Proteome of human HEK293T cells given fatty acids or tunicamycin, and after MARCHF6 knockout (rows 1–103 of 824)

HEK293T cells were exposed to palmitic acid or arachidonic acid delivered with bovine serum albumin, to albumin alone as the vehicle control, or to tunicamycin, which blocks N-linked glycosylation and triggers ER stress. In a separate arm, cells were given either a non-targeting CRISPR guide or a guide against MARCHF6. MARCHF6 is a lipid-sensitive E3 ubiquitin ligase in the ER membrane that targets proteins for ER-associated degradation, and squalene monooxygenase in the cholesterol pathway is one of its substrates.

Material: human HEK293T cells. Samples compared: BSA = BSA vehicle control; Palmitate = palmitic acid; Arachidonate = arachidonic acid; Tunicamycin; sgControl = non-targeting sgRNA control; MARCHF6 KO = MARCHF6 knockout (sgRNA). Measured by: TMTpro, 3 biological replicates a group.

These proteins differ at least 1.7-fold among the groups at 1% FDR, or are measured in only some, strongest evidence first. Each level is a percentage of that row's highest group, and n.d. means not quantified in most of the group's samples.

SQLE (Squalene monooxygenase): BSA = 21, Palmitate = 19, Arachidonate = 27, Tunicamycin = 22, sgControl = 26, MARCHF6 KO = 100; ZNF860 (Zinc finger protein 860): BSA = 100, Palmitate = 57, Arachidonate = 22, Tunicamycin = 13, sgControl = 8, MARCHF6 KO = 12; PLIN3 (Perilipin-3): BSA = 27, Palmitate = 23, Arachidonate = 100, Tunicamycin = 21, sgControl = 27, MARCHF6 KO = 38; SEC11C (Signal peptidase complex catalytic subunit SEC11): BSA = 32, Palmitate = 24, Arachidonate = 32, Tunicamycin = 32, sgControl = 33, MARCHF6 KO = 100; CYBA (Cytochrome b-245 light chain): BSA = 40, Palmitate = 28, Arachidonate = 26, Tunicamycin = 42, sgControl = 35, MARCHF6 KO = 100; GOLGA2 (Golgin subfamily A member 2): BSA = 28, Palmitate = 100, Arachidonate = 33, Tunicamycin = 23, sgControl = 32, MARCHF6 KO = 54; PELO (Protein pelota homolog): BSA = 52, Palmitate = 100, Arachidonate = 64, Tunicamycin = 57, sgControl = 35, MARCHF6 KO = 26; FZD7 (Frizzled-7): BSA = 31, Palmitate = 100, Arachidonate = 48, Tunicamycin = 44, sgControl = 31, MARCHF6 KO = 26; SNX9 (Sorting nexin-9): BSA = 32, Palmitate = 100, Arachidonate = 37, Tunicamycin = 31, sgControl = 38, MARCHF6 KO = 31; GALNT2 (Polypeptide N-acetylgalactosaminyltransferase 2): BSA = 26, Palmitate = 100, Arachidonate = 34, Tunicamycin = 25, sgControl = 34, MARCHF6 KO = 59; SERF2 (Small EDRK-rich factor 2): BSA = 52, Palmitate = 100, Arachidonate = 56, Tunicamycin = 56, sgControl = 48, MARCHF6 KO = 26; MDK (Midkine): BSA = 35, Palmitate = 100, Arachidonate = 51, Tunicamycin = 65, sgControl = 27, MARCHF6 KO = 42; DAB2 (Disabled homolog 2): BSA = 30, Palmitate = 100, Arachidonate = 27, Tunicamycin = 29, sgControl = 33, MARCHF6 KO = 31; GFOD2 (Glucose-fructose oxidoreductase domain-containing protein 2): BSA = 43, Palmitate = 100, Arachidonate = 37, Tunicamycin = 41, sgControl = 50, MARCHF6 KO = 27; MARCHF6 (E3 ubiquitin-protein ligase MARCHF6): BSA = 100, Palmitate = 63, Arachidonate = 90, Tunicamycin = 82, sgControl = 72, MARCHF6 KO = 26; TPD52L2 (Tumor protein D54): BSA = 39, Palmitate = 41, Arachidonate = 100, Tunicamycin = 31, sgControl = 33, MARCHF6 KO = 51; CCT4 (T-complex protein 1 subunit delta): BSA = 33, Palmitate = 37, Arachidonate = 34, Tunicamycin = 36, sgControl = 71, MARCHF6 KO = 100; HS2ST1 (Heparan sulfate 2-O-sulfotransferase 1): BSA = 33, Palmitate = 100, Arachidonate = 41, Tunicamycin = 30, sgControl = 45, MARCHF6 KO = 69.
PSMB7 (Proteasome subunit beta type-7): BSA = 63, Palmitate = 100, Arachidonate = 63, Tunicamycin = 65, sgControl = 28, MARCHF6 KO = 29; NKIRAS2 (NF-kappa-B inhibitor-interacting Ras-like protein 2): BSA = 55, Palmitate = 100, Arachidonate = 47, Tunicamycin = 54, sgControl = 57, MARCHF6 KO = 37; CENPM (Centromere protein M): BSA = 37, Palmitate = 32, Arachidonate = 43, Tunicamycin = 45, sgControl = 100, MARCHF6 KO = 72; RALGAPA1 (Ral GTPase-activating protein subunit alpha-1): BSA = 51, Palmitate = 100, Arachidonate = 47, Tunicamycin = 51, sgControl = 59, MARCHF6 KO = 38; TPD52 (Tumor protein D52): BSA = 34, Palmitate = 38, Arachidonate = 100, Tunicamycin = 33, sgControl = 34, MARCHF6 KO = 47; PSMA3 (Proteasome subunit alpha type-3): BSA = 64, Palmitate = 100, Arachidonate = 69, Tunicamycin = 64, sgControl = 32, MARCHF6 KO = 33; CLINT1 (Clathrin interactor 1): BSA = 42, Palmitate = 83, Arachidonate = 100, Tunicamycin = 44, sgControl = 37, MARCHF6 KO = 40; LRRC40 (Leucine-rich repeat-containing protein 40): BSA = 38, Palmitate = 35, Arachidonate = 35, Tunicamycin = 48, sgControl = 100, MARCHF6 KO = 85; AMMECR1L (AMMECR1-like protein): BSA = 33, Palmitate = 100, Arachidonate = 43, Tunicamycin = 32, sgControl = 41, MARCHF6 KO = 64; GOLIM4 (Golgi integral membrane protein 4): BSA = 33, Palmitate = 100, Arachidonate = 47, Tunicamycin = 34, sgControl = 52, MARCHF6 KO = 91; ZNF622 (Cytoplasmic 60S subunit biogenesis factor ZNF622): BSA = 80, Palmitate = 100, Arachidonate = 77, Tunicamycin = 77, sgControl = 33, MARCHF6 KO = 38; CCT2 (T-complex protein 1 subunit beta): BSA = 37, Palmitate = 41, Arachidonate = 37, Tunicamycin = 43, sgControl = 77, MARCHF6 KO = 100; NACA (Nascent polypeptide-associated complex subunit alpha): BSA = 100, Palmitate = 91, Arachidonate = 71, Tunicamycin = 70, sgControl = 35, MARCHF6 KO = 35; YKT6 (Synaptobrevin homolog YKT6): BSA = 36, Palmitate = 36, Arachidonate = 45, Tunicamycin = 41, sgControl = 100, MARCHF6 KO = 87; SMOC1 (SPARC-related modular calcium-binding protein 1): BSA = 39, Palmitate = 100, Arachidonate = 61, Tunicamycin = 62, sgControl = 45, MARCHF6 KO = 32; IER3IP1 (Immediate early response 3-interacting protein 1): BSA = 100, Palmitate = 82, Arachidonate = 75, Tunicamycin = 95, sgControl = 31, MARCHF6 KO = 42; PSMA6 (Proteasome subunit alpha type-6): BSA = 63, Palmitate = 100, Arachidonate = 76, Tunicamycin = 65, sgControl = 34, MARCHF6 KO = 35; BTF3 (Transcription factor BTF3): BSA = 100, Palmitate = 93, Arachidonate = 76, Tunicamycin = 71, sgControl = 36, MARCHF6 KO = 38.
CLTA (Clathrin light chain A): BSA = 40, Palmitate = 100, Arachidonate = 98, Tunicamycin = 42, sgControl = 44, MARCHF6 KO = 40; CCSAP (Centriole, cilia and spindle-associated protein): BSA = 54, Palmitate = 100, Arachidonate = 74, Tunicamycin = 54, sgControl = 59, MARCHF6 KO = 33; UBA5 (Ubiquitin-like modifier-activating enzyme 5): BSA = 34, Palmitate = 42, Arachidonate = 48, Tunicamycin = 49, sgControl = 100, MARCHF6 KO = 82; AP2M1 (AP-2 complex subunit mu): BSA = 37, Palmitate = 100, Arachidonate = 41, Tunicamycin = 39, sgControl = 53, MARCHF6 KO = 33; HMGN2 (Non-histone chromosomal protein HMG-17): BSA = 43, Palmitate = 100, Arachidonate = 56, Tunicamycin = 48, sgControl = 32, MARCHF6 KO = 27; RALGAPB (Ral GTPase-activating protein subunit beta): BSA = 58, Palmitate = 100, Arachidonate = 50, Tunicamycin = 57, sgControl = 66, MARCHF6 KO = 41; SMARCAD1 (SWI/SNF-related matrix-associated actin-dependent regulator of chromatin subfamily A containing DEAD/H box 1): BSA = 39, Palmitate = 36, Arachidonate = 40, Tunicamycin = 48, sgControl = 100, MARCHF6 KO = 84; VIM (Vimentin): BSA = 37, Palmitate = 40, Arachidonate = 35, Tunicamycin = 37, sgControl = 100, MARCHF6 KO = 66; MAN1B1 (alpha-1,2-Mannosidase): BSA = 35, Palmitate = 100, Arachidonate = 42, Tunicamycin = 33, sgControl = 45, MARCHF6 KO = 72; LENG8 (Leukocyte receptor cluster member 8): BSA = 70, Palmitate = 100, Arachidonate = 61, Tunicamycin = 58, sgControl = 40, MARCHF6 KO = 31; B3GAT3 (Galactosylgalactosylxylosylprotein 3-beta-glucuronosyltransferase 3): BSA = 35, Palmitate = 100, Arachidonate = 41, Tunicamycin = 36, sgControl = 45, MARCHF6 KO = 51; IST1 (IST1 homolog): BSA = 34, Palmitate = 39, Arachidonate = 49, Tunicamycin = 43, sgControl = 87, MARCHF6 KO = 100; TMEM165 (Putative divalent cation/proton antiporter TMEM165): BSA = 36, Palmitate = 100, Arachidonate = 45, Tunicamycin = 34, sgControl = 48, MARCHF6 KO = 61; MGAT2 (Alpha-1,6-mannosyl-glycoprotein 2-beta-N-acetylglucosaminyltransferase): BSA = 40, Palmitate = 100, Arachidonate = 45, Tunicamycin = 35, sgControl = 49, MARCHF6 KO = 63; VRK1 (Serine/threonine-protein kinase VRK1): BSA = 50, Palmitate = 100, Arachidonate = 65, Tunicamycin = 57, sgControl = 38, MARCHF6 KO = 34; SPART (Spartin): BSA = 49, Palmitate = 41, Arachidonate = 100, Tunicamycin = 41, sgControl = 63, MARCHF6 KO = 78; SMNDC1 (Survival of motor neuron-related-splicing factor 30): BSA = 56, Palmitate = 100, Arachidonate = 63, Tunicamycin = 60, sgControl = 50, MARCHF6 KO = 40; DDX19A (ATP-dependent RNA helicase DDX19A): BSA = 36, Palmitate = 45, Arachidonate = 42, Tunicamycin = 45, sgControl = 100, MARCHF6 KO = 89.
SLC25A10 (Mitochondrial dicarboxylate carrier): BSA = 47, Palmitate = 33, Arachidonate = 49, Tunicamycin = 44, sgControl = 38, MARCHF6 KO = 100; GORASP1 (Golgi reassembly-stacking protein 1): BSA = 35, Palmitate = 100, Arachidonate = 41, Tunicamycin = 33, sgControl = 43, MARCHF6 KO = 64; TM9SF3 (Transmembrane 9 superfamily member 3): BSA = 36, Palmitate = 100, Arachidonate = 43, Tunicamycin = 35, sgControl = 38, MARCHF6 KO = 61; HMGN1 (Non-histone chromosomal protein HMG-14): BSA = 45, Palmitate = 100, Arachidonate = 57, Tunicamycin = 55, sgControl = 50, MARCHF6 KO = 35; B4GALT7 (Beta-1,4-galactosyltransferase 7): BSA = 32, Palmitate = 100, Arachidonate = 47, Tunicamycin = 30, sgControl = 39, MARCHF6 KO = 63; SLC35E1 (Solute carrier family 35 member E1): BSA = 37, Palmitate = 100, Arachidonate = 42, Tunicamycin = 37, sgControl = 46, MARCHF6 KO = 59; MAN1A1 (Mannosyl-oligosaccharide 1,2-alpha-mannosidase IA): BSA = 39, Palmitate = 100, Arachidonate = 45, Tunicamycin = 36, sgControl = 47, MARCHF6 KO = 67; ARL6IP4 (ADP-ribosylation factor-like protein 6-interacting protein 4): BSA = 65, Palmitate = 100, Arachidonate = 75, Tunicamycin = 67, sgControl = 49, MARCHF6 KO = 41; ITPK1 (Inositol-tetrakisphosphate 1-kinase): BSA = 31, Palmitate = 39, Arachidonate = 45, Tunicamycin = 45, sgControl = 97, MARCHF6 KO = 100; RPS26 (Small ribosomal subunit protein eS26): BSA = 100, Palmitate = 53, Arachidonate = 74, Tunicamycin = 72, sgControl = 37, MARCHF6 KO = 65; ANKS1A (Ankyrin repeat and SAM domain-containing protein 1A): BSA = 28, Palmitate = 30, Arachidonate = 36, Tunicamycin = 40, sgControl = 100, MARCHF6 KO = 82; BPTF (Nucleosome-remodeling factor subunit BPTF): BSA = 93, Palmitate = 100, Arachidonate = 61, Tunicamycin = 79, sgControl = 35, MARCHF6 KO = 28; H3BNC9 (Cytoplasmic polyadenylation element-binding protein 1): BSA = 100, Palmitate = 72, Arachidonate = 78, Tunicamycin = 83, sgControl = 36, MARCHF6 KO = 60; RB1 (Retinoblastoma-associated protein): BSA = 46, Palmitate = 36, Arachidonate = 47, Tunicamycin = 57, sgControl = 100, MARCHF6 KO = 96; TCP1 (T-complex protein 1 subunit alpha): BSA = 41, Palmitate = 54, Arachidonate = 45, Tunicamycin = 49, sgControl = 100, MARCHF6 KO = 99; ANP32B (Acidic leucine-rich nuclear phosphoprotein 32 family member B): BSA = 62, Palmitate = 100, Arachidonate = 62, Tunicamycin = 64, sgControl = 50, MARCHF6 KO = 35; A0A3B3ISV5 (Leucine-rich repeat-containing protein 57): BSA = 45, Palmitate = 50, Arachidonate = 41, Tunicamycin = 54, sgControl = 100, MARCHF6 KO = 90; PSMA7 (Proteasome subunit alpha type-7): BSA = 70, Palmitate = 100, Arachidonate = 77, Tunicamycin = 69, sgControl = 44, MARCHF6 KO = 41.
CUX1 (Protein CASP): BSA = 43, Palmitate = 100, Arachidonate = 46, Tunicamycin = 38, sgControl = 45, MARCHF6 KO = 66; COL6A1 (Collagen alpha-1(VI) chain): BSA = 96, Palmitate = 44, Arachidonate = 100, Tunicamycin = 89, sgControl = 77, MARCHF6 KO = 88; SFT2D3 (Vesicle transport protein SFT2C): BSA = 33, Palmitate = 100, Arachidonate = 46, Tunicamycin = 39, sgControl = 40, MARCHF6 KO = 52; ARF6 (ADP-ribosylation factor 6): BSA = 39, Palmitate = 69, Arachidonate = 50, Tunicamycin = 55, sgControl = 90, MARCHF6 KO = 100; CLTB (Clathrin light chain B): BSA = 46, Palmitate = 100, Arachidonate = 93, Tunicamycin = 49, sgControl = 49, MARCHF6 KO = 48; RPS7 (Small ribosomal subunit protein eS7): BSA = 100, Palmitate = 57, Arachidonate = 68, Tunicamycin = 72, sgControl = 41, MARCHF6 KO = 53; PNPLA2 (Patatin-like phospholipase domain-containing protein 2): BSA = 38, Palmitate = 49, Arachidonate = 74, Tunicamycin = 43, sgControl = 49, MARCHF6 KO = 100; CLTC (Clathrin heavy chain): BSA = 46, Palmitate = 100, Arachidonate = 98, Tunicamycin = 50, sgControl = 53, MARCHF6 KO = 49; EPN2 (Epsin-2): BSA = 35, Palmitate = 100, Arachidonate = 53, Tunicamycin = 36, sgControl = 56, MARCHF6 KO = 47; ANKRD46 (Ankyrin repeat domain-containing protein 46): BSA = 44, Palmitate = 35, Arachidonate = 70, Tunicamycin = 37, sgControl = 42, MARCHF6 KO = 100; RDX (Radixin): BSA = 48, Palmitate = 100, Arachidonate = 61, Tunicamycin = 55, sgControl = 45, MARCHF6 KO = 36; BUD31 (Protein BUD31 homolog): BSA = 49, Palmitate = 100, Arachidonate = 77, Tunicamycin = 72, sgControl = 42, MARCHF6 KO = 35; RIOX2 (Ribosomal oxygenase 2): BSA = 52, Palmitate = 100, Arachidonate = 59, Tunicamycin = 63, sgControl = 52, MARCHF6 KO = 38; PCBP1 (Poly(rC)-binding protein 1): BSA = 44, Palmitate = 46, Arachidonate = 56, Tunicamycin = 56, sgControl = 100, MARCHF6 KO = 97; ZC3H15 (Zinc finger CCCH domain-containing protein 15): BSA = 100, Palmitate = 94, Arachidonate = 92, Tunicamycin = 86, sgControl = 46, MARCHF6 KO = 61; AP2A1 (AP-2 complex subunit alpha-1): BSA = 44, Palmitate = 100, Arachidonate = 48, Tunicamycin = 46, sgControl = 64, MARCHF6 KO = 45; IPO8 (Importin-8): BSA = 52, Palmitate = 43, Arachidonate = 57, Tunicamycin = 56, sgControl = 100, MARCHF6 KO = 99; HAUS4 (HAUS augmin-like complex subunit 4): BSA = 42, Palmitate = 37, Arachidonate = 47, Tunicamycin = 48, sgControl = 100, MARCHF6 KO = 93.
GCN1 (Stalled ribosome sensor GCN1): BSA = 48, Palmitate = 46, Arachidonate = 57, Tunicamycin = 52, sgControl = 100, MARCHF6 KO = 93; FOXRED2 (FAD-dependent oxidoreductase domain-containing protein 2): BSA = 100, Palmitate = 45, Arachidonate = 88, Tunicamycin = 90, sgControl = 75, MARCHF6 KO = 70; GOLGB1 (Golgin subfamily B member 1): BSA = 41, Palmitate = 100, Arachidonate = 50, Tunicamycin = 39, sgControl = 51, MARCHF6 KO = 78; MAP2K2 (Dual specificity mitogen-activated protein kinase kinase 2): BSA = 42, Palmitate = 47, Arachidonate = 49, Tunicamycin = 53, sgControl = 100, MARCHF6 KO = 97; DNM1L (Dynamin-1-like protein): BSA = 43, Palmitate = 44, Arachidonate = 52, Tunicamycin = 53, sgControl = 100, MARCHF6 KO = 93; SMN1 (Survival motor neuron protein): BSA = 48, Palmitate = 44, Arachidonate = 61, Tunicamycin = 52, sgControl = 100, MARCHF6 KO = 84; VPS29 (Vacuolar protein sorting-associated protein 29): BSA = 47, Palmitate = 100, Arachidonate = 57, Tunicamycin = 47, sgControl = 43, MARCHF6 KO = 41; API5 (Apoptosis inhibitor 5): BSA = 43, Palmitate = 46, Arachidonate = 62, Tunicamycin = 46, sgControl = 86, MARCHF6 KO = 100; TUBE1 (Tubulin epsilon chain): BSA = 39, Palmitate = 100, Arachidonate = 42, Tunicamycin = 36, sgControl = 62, MARCHF6 KO = 73; RPS4X (Small ribosomal subunit protein eS4, X isoform): BSA = 100, Palmitate = 67, Arachidonate = 73, Tunicamycin = 75, sgControl = 40, MARCHF6 KO = 57; FUT8 (Alpha-(1,6)-fucosyltransferase): BSA = 37, Palmitate = 100, Arachidonate = 48, Tunicamycin = 39, sgControl = 50, MARCHF6 KO = 68; GOLGA5 (Golgin subfamily A member 5): BSA = 41, Palmitate = 100, Arachidonate = 48, Tunicamycin = 39, sgControl = 48, MARCHF6 KO = 68; EXTL2 (Exostosin-like 2): BSA = 38, Palmitate = 100, Arachidonate = 49, Tunicamycin = 33, sgControl = 43, MARCHF6 KO = 63.

Squalene monooxygenase (SQLE) is about four times higher after MARCHF6 knockout than in the guide control, and MARCHF6 itself is at its lowest there, as expected for loss of this ligase. Palmitate-treated cells show a cluster of Golgi proteins at their peak (GOLGA2, GALNT2, GOLIM4), while the lipid droplet-associated PLIN3 and the TPD52 family peak with arachidonate. The two guide-transduced groups differ from the treated cells as a set, for example with higher chaperonin subunits and lower proteasome subunits, so the knockout is best read against its own guide control and the treatments against albumin.